# Protein levels across laser-microdissected regions of human idiopathic pulmonary fibrosis lung

Lung tissue removed at transplantation from people with idiopathic pulmonary fibrosis was sectioned and three kinds of region were cut out by laser capture microdissection: fibroblastic foci, mature scar, and the adjacent alveoli that look histologically normal. Fibroblastic foci are small clusters of myofibroblasts laying down new extracellular matrix at the edge of fibrotic tissue, and they are a hallmark of the usual interstitial pneumonia pattern. Mature scar is older, dense, collagen-rich fibrosis. Each region was analysed by label-free mass spectrometry, and each protein's level is compared across the three regions.

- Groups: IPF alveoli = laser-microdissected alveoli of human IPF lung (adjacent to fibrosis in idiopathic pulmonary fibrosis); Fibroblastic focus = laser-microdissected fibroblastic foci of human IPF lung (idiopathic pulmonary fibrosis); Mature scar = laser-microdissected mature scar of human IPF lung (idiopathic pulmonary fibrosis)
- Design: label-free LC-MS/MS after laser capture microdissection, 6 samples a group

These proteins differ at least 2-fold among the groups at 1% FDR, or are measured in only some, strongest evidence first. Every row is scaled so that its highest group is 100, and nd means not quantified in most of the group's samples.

Marginal zone B- and B1-cell-specific protein (MZB1): IPF alveoli = 7, Fibroblastic focus = 6, Mature scar = 100; Calponin-1 (CNN1): IPF alveoli = 4, Fibroblastic focus = 100, Mature scar = 37; Collagen alpha-1(XII) chain (COL12A1): IPF alveoli = 11, Fibroblastic focus = 100, Mature scar = 3; Fibronectin (FN1): IPF alveoli = 11, Fibroblastic focus = 100, Mature scar = 13; Amine oxidase [flavin-containing] A (MAOA): IPF alveoli = 100, Fibroblastic focus = 3, Mature scar = 20; Periostin (POSTN): IPF alveoli = 4, Fibroblastic focus = 100, Mature scar = 14; Periplakin (PPL): IPF alveoli = 100, Fibroblastic focus = 8, Mature scar = 4; Fibulin-1 (FBLN1): IPF alveoli = 12, Fibroblastic focus = 100, Mature scar = 20; Envoplakin (EVPL): IPF alveoli = 100, Fibroblastic focus = 16, Mature scar = 4; Coagulation factor XIII A chain (F13A1): IPF alveoli = 31, Fibroblastic focus = 13, Mature scar = 100; Versican core protein (VCAN): IPF alveoli = 6, Fibroblastic focus = 100, Mature scar = 20; von Willebrand factor (VWF): IPF alveoli = 25, Fibroblastic focus = 9, Mature scar = 100; Collagen alpha-1(XIV) chain (COL14A1): IPF alveoli = 9, Fibroblastic focus = 100, Mature scar = 97.
Myosin-14 (MYH14): IPF alveoli = 100, Fibroblastic focus = 13, Mature scar = 7; Caveolae-associated protein 2 (CAVIN2): IPF alveoli = 100, Fibroblastic focus = 8, Mature scar = 30; Inter-alpha-trypsin inhibitor heavy chain H1 (ITIH1): IPF alveoli = 8, Fibroblastic focus = 100, Mature scar = 16; Tryptophan--tRNA ligase, cytoplasmic (WARS1): IPF alveoli = 100, Fibroblastic focus = 14, Mature scar = 18; Transforming growth factor-beta-induced protein ig-h3 (TGFBI): IPF alveoli = 20, Fibroblastic focus = 100, Mature scar = 28; Keratin, type II cytoskeletal 8 (KRT8): IPF alveoli = 100, Fibroblastic focus = 32, Mature scar = 9; Fibulin-2 (FBLN2): IPF alveoli = 11, Fibroblastic focus = 100, Mature scar = 55; Annexin A3 (ANXA3): IPF alveoli = 100, Fibroblastic focus = 18, Mature scar = 10; Filamin-C (FLNC): IPF alveoli = 6, Fibroblastic focus = 100, Mature scar = 22; Bifunctional 3'-phosphoadenosine 5'-phosphosulfate synthase 2 (PAPSS2): IPF alveoli = 100, Fibroblastic focus = 57, Mature scar = 13; Collagen alpha-1(I) chain (COL1A1): IPF alveoli = 12, Fibroblastic focus = 100, Mature scar = 56; Prostacyclin synthase (PTGIS): IPF alveoli = 10, Fibroblastic focus = 100, Mature scar = 40; Phospholipid-transporting ATPase ABCA3 (ABCA3): IPF alveoli = 100, Fibroblastic focus = nd, Mature scar = 11.
Napsin-A (NAPSA): IPF alveoli = 100, Fibroblastic focus = 14, Mature scar = 21; Adipocyte enhancer-binding protein 1 (AEBP1): IPF alveoli = 10, Fibroblastic focus = 100, Mature scar = 14; Steryl-sulfatase (STS): IPF alveoli = 13, Fibroblastic focus = 100, Mature scar = 25; Lysophosphatidylcholine acyltransferase 1 (LPCAT1): IPF alveoli = 100, Fibroblastic focus = 15, Mature scar = 14; Unconventional myosin-Ib (MYO1B): IPF alveoli = 100, Fibroblastic focus = 31, Mature scar = 22; Cytoskeleton-associated protein 4 (CKAP4): IPF alveoli = 25, Fibroblastic focus = 100, Mature scar = 49; Transgelin (TAGLN): IPF alveoli = 15, Fibroblastic focus = 100, Mature scar = 67; Na(+)/H(+) exchange regulatory cofactor NHE-RF2 (NHERF2): IPF alveoli = 100, Fibroblastic focus = nd, Mature scar = 13; Peroxisomal multifunctional enzyme type 2 (HSD17B4): IPF alveoli = 100, Fibroblastic focus = 17, Mature scar = 31; Palladin (PALLD): IPF alveoli = 19, Fibroblastic focus = 100, Mature scar = 40; Collagen alpha-3(VI) chain (COL6A3): IPF alveoli = 29, Fibroblastic focus = 100, Mature scar = 63; Prostaglandin F2 receptor negative regulator (PTGFRN): IPF alveoli = 13, Fibroblastic focus = 100, Mature scar = 31; Laminin subunit alpha-5 (LAMA5): IPF alveoli = 100, Fibroblastic focus = 10, Mature scar = 27.
Anterior gradient protein 3 (AGR3): IPF alveoli = 100, Fibroblastic focus = nd, Mature scar = 10; Collagen alpha-6(VI) chain (COL6A6): IPF alveoli = 100, Fibroblastic focus = 10, Mature scar = 41; EMILIN-1 (EMILIN1): IPF alveoli = 25, Fibroblastic focus = 100, Mature scar = 76; Cytochrome b5 (CYB5A): IPF alveoli = 100, Fibroblastic focus = 16, Mature scar = 15; Keratin, type I cytoskeletal 18 (KRT18): IPF alveoli = 100, Fibroblastic focus = 34, Mature scar = 15; Cartilage-associated protein (CRTAP): IPF alveoli = 15, Fibroblastic focus = 100, Mature scar = 19; Spondin-1 (SPON1): IPF alveoli = 16, Fibroblastic focus = 100, Mature scar = 26; Cell adhesion molecule CEACAM6 (CEACAM6): IPF alveoli = 100, Fibroblastic focus = 20, Mature scar = 14; Mimecan (OGN): IPF alveoli = 22, Fibroblastic focus = 100, Mature scar = 81; Tropomyosin beta chain (TPM2): IPF alveoli = 12, Fibroblastic focus = 100, Mature scar = 52; Drebrin (DBN1): IPF alveoli = 22, Fibroblastic focus = 100, Mature scar = 27; PDZ and LIM domain protein 7 (PDLIM7): IPF alveoli = 16, Fibroblastic focus = 100, Mature scar = 26; Collagen alpha-1(III) chain (COL3A1): IPF alveoli = 16, Fibroblastic focus = 100, Mature scar = 54.
Sulfide:quinone oxidoreductase, mitochondrial (SQOR): IPF alveoli = 100, Fibroblastic focus = 20, Mature scar = 47; Serpin H1 (SERPINH1): IPF alveoli = 29, Fibroblastic focus = 100, Mature scar = 28; Collagen alpha-2(VI) chain (COL6A2): IPF alveoli = 31, Fibroblastic focus = 100, Mature scar = 54; Heat shock 70 kDa protein 12B (HSPA12B): IPF alveoli = 100, Fibroblastic focus = 17, Mature scar = 21; Caldesmon (CALD1): IPF alveoli = 21, Fibroblastic focus = 100, Mature scar = 36; Procollagen C-endopeptidase enhancer 1 (PCOLCE): IPF alveoli = nd, Fibroblastic focus = 100, Mature scar = 17; Microtubule-actin cross-linking factor 1, isoforms 1/2/3/4/5 (MACF1): IPF alveoli = 100, Fibroblastic focus = 22, Mature scar = 36; HLA class II histocompatibility antigen, DR alpha chain (HLA-DRA): IPF alveoli = 100, Fibroblastic focus = 17, Mature scar = 52; Delta-sarcoglycan (SGCD): IPF alveoli = 23, Fibroblastic focus = 100, Mature scar = 41; NADPH--cytochrome P450 reductase (POR): IPF alveoli = 100, Fibroblastic focus = 28, Mature scar = 24; Dihydropyrimidinase-related protein 3 (DPYSL3): IPF alveoli = 32, Fibroblastic focus = 100, Mature scar = 48; Long-chain-fatty-acid--CoA ligase 1 (ACSL1): IPF alveoli = 100, Fibroblastic focus = 29, Mature scar = 23; V-type proton ATPase 116 kDa subunit a 3 (TCIRG1): IPF alveoli = 100, Fibroblastic focus = 31, Mature scar = 40.
Thioredoxin domain-containing protein 5 (TXNDC5): IPF alveoli = 26, Fibroblastic focus = 36, Mature scar = 100; Myosin regulatory light polypeptide 9 (MYL9): IPF alveoli = 30, Fibroblastic focus = 100, Mature scar = 80; Lumican (LUM): IPF alveoli = 30, Fibroblastic focus = 100, Mature scar = 96; Basal cell adhesion molecule (BCAM): IPF alveoli = 100, Fibroblastic focus = nd, Mature scar = 28; L-xylulose reductase (DCXR): IPF alveoli = 100, Fibroblastic focus = 32, Mature scar = 62; Fatty acid synthase (FASN): IPF alveoli = 100, Fibroblastic focus = 25, Mature scar = 25; Integrin alpha-V (ITGAV): IPF alveoli = 26, Fibroblastic focus = 100, Mature scar = 35; KN motif and ankyrin repeat domain-containing protein 2 (KANK2): IPF alveoli = 29, Fibroblastic focus = 100, Mature scar = 67; Leiomodin-1 (LMOD1): IPF alveoli = 27, Fibroblastic focus = 100, Mature scar = 76; Phosphoglucomutase-like protein 5 (PGM5): IPF alveoli = 31, Fibroblastic focus = 39, Mature scar = 100; Collagen alpha-1(XV) chain (COL15A1): IPF alveoli = 33, Fibroblastic focus = 100, Mature scar = 83; Stomatin (STOM): IPF alveoli = 100, Fibroblastic focus = 34, Mature scar = 62; UDP-glucose 6-dehydrogenase (UGDH): IPF alveoli = 32, Fibroblastic focus = 100, Mature scar = 51.
Complement C1q subcomponent subunit C (C1QC): IPF alveoli = 27, Fibroblastic focus = 100, Mature scar = 41; ATP-citrate synthase (ACLY): IPF alveoli = 100, Fibroblastic focus = 31, Mature scar = 38; Tubulin beta-2A chain (TUBB2A/TUBB2B): IPF alveoli = 33, Fibroblastic focus = 100, Mature scar = 78; Aldehyde dehydrogenase, mitochondrial (ALDH2): IPF alveoli = 100, Fibroblastic focus = 28, Mature scar = 35; Collagen alpha-1(VI) chain (COL6A1): IPF alveoli = 31, Fibroblastic focus = 100, Mature scar = 60; Epoxide hydrolase 1 (EPHX1): IPF alveoli = 100, Fibroblastic focus = 34, Mature scar = 69; Signal peptidase complex subunit 2 (SPCS2): IPF alveoli = 50, Fibroblastic focus = 40, Mature scar = 100; Aldehyde dehydrogenase family 3 member A2 (ALDH3A2): IPF alveoli = 100, Fibroblastic focus = 43, Mature scar = 42; Aldehyde dehydrogenase X, mitochondrial (ALDH1B1): IPF alveoli = 28, Fibroblastic focus = 100, Mature scar = 46; Cytochrome b-c1 complex subunit 2, mitochondrial (UQCRC2): IPF alveoli = 100, Fibroblastic focus = 30, Mature scar = 53; Amine oxidase [copper-containing] 3 (AOC3): IPF alveoli = 69, Fibroblastic focus = 34, Mature scar = 100; Fibrillin-1 (FBN1): IPF alveoli = 30, Fibroblastic focus = 100, Mature scar = 91; Complement C1q subcomponent subunit B (C1QB): IPF alveoli = 31, Fibroblastic focus = 100, Mature scar = 46.
Acetyl-CoA acetyltransferase, mitochondrial (ACAT1): IPF alveoli = 100, Fibroblastic focus = 37, Mature scar = 57; Ras-related protein Ral-A (RALA): IPF alveoli = 100, Fibroblastic focus = 41, Mature scar = 37; Fructose-1,6-bisphosphatase 1 (FBP1): IPF alveoli = 100, Fibroblastic focus = 31, Mature scar = 38; Methanethiol oxidase (SELENBP1): IPF alveoli = 100, Fibroblastic focus = 32, Mature scar = 52; Catenin delta-1 (CTNND1): IPF alveoli = 100, Fibroblastic focus = 55, Mature scar = 41; Glutathione peroxidase 3 (GPX3): IPF alveoli = 35, Fibroblastic focus = 86, Mature scar = 100; Protein kinase C and casein kinase substrate in neurons protein 2 (PACSIN2): IPF alveoli = 100, Fibroblastic focus = 51, Mature scar = 39; Peroxiredoxin-4 (PRDX4): IPF alveoli = 43, Fibroblastic focus = 60, Mature scar = 100; Endoplasmin (HSP90B1): IPF alveoli = 49, Fibroblastic focus = 50, Mature scar = 100; Delta-1-pyrroline-5-carboxylate synthase (ALDH18A1): IPF alveoli = 39, Fibroblastic focus = 100, Mature scar = 51; Basement membrane-specific heparan sulfate proteoglycan core protein (HSPG2): IPF alveoli = 38, Fibroblastic focus = 100, Mature scar = 58; Creatine kinase B-type (CKB): IPF alveoli = 100, Fibroblastic focus = 41, Mature scar = 94; Sorting nexin-9 (SNX9): IPF alveoli = 40, Fibroblastic focus = 100, Mature scar = 62.
Adenylate kinase isoenzyme 1 (AK1): IPF alveoli = 100, Fibroblastic focus = 48, Mature scar = 51; Spectrin alpha chain, non-erythrocytic 1 (SPTAN1): IPF alveoli = 100, Fibroblastic focus = 43, Mature scar = 65; Myosin light chain kinase, smooth muscle (MYLK): IPF alveoli = 41, Fibroblastic focus = 100, Mature scar = 80; Cytosolic non-specific dipeptidase (CNDP2): IPF alveoli = 100, Fibroblastic focus = 49, Mature scar = 76; NADH-cytochrome b5 reductase 1 (CYB5R1): IPF alveoli = 100, Fibroblastic focus = 42, Mature scar = 64; Translocon-associated protein subunit alpha (SSR1): IPF alveoli = 46, Fibroblastic focus = 78, Mature scar = 100; Protein flightless-1 homolog (FLII): IPF alveoli = 100, Fibroblastic focus = 47, Mature scar = 67; Ribosome-binding protein 1 (RRBP1): IPF alveoli = 46, Fibroblastic focus = 100, Mature scar = 75; Tropomyosin alpha-4 chain (TPM4): IPF alveoli = 47, Fibroblastic focus = 100, Mature scar = 46; Unconventional myosin-Ic (MYO1C): IPF alveoli = 100, Fibroblastic focus = 47, Mature scar = 50; Leukotriene A-4 hydrolase (LTA4H): IPF alveoli = 100, Fibroblastic focus = 48, Mature scar = 60; Src substrate cortactin (CTTN): IPF alveoli = 60, Fibroblastic focus = 100, Mature scar = 49; Dehydrogenase/reductase SDR family member 7 (DHRS7): IPF alveoli = 100, Fibroblastic focus = 50, Mature scar = 61.

The alveolar regions are highest in type II pneumocyte proteins used in surfactant handling, such as ABCA3, napsin-A and LPCAT1, along with the epithelial keratin KRT8. Fibroblastic foci lead in newly made matrix and myofibroblast proteins, including collagen XII, fibronectin, periostin, versican, fibulins and calponin-1. Mature scar peaks in the plasma-cell protein MZB1 and in the vascular and blood proteins von Willebrand factor and factor XIII A, which fits immune cell aggregates and vessels within the scar; even the alveoli here come from fibrotic lungs and are not normal lung.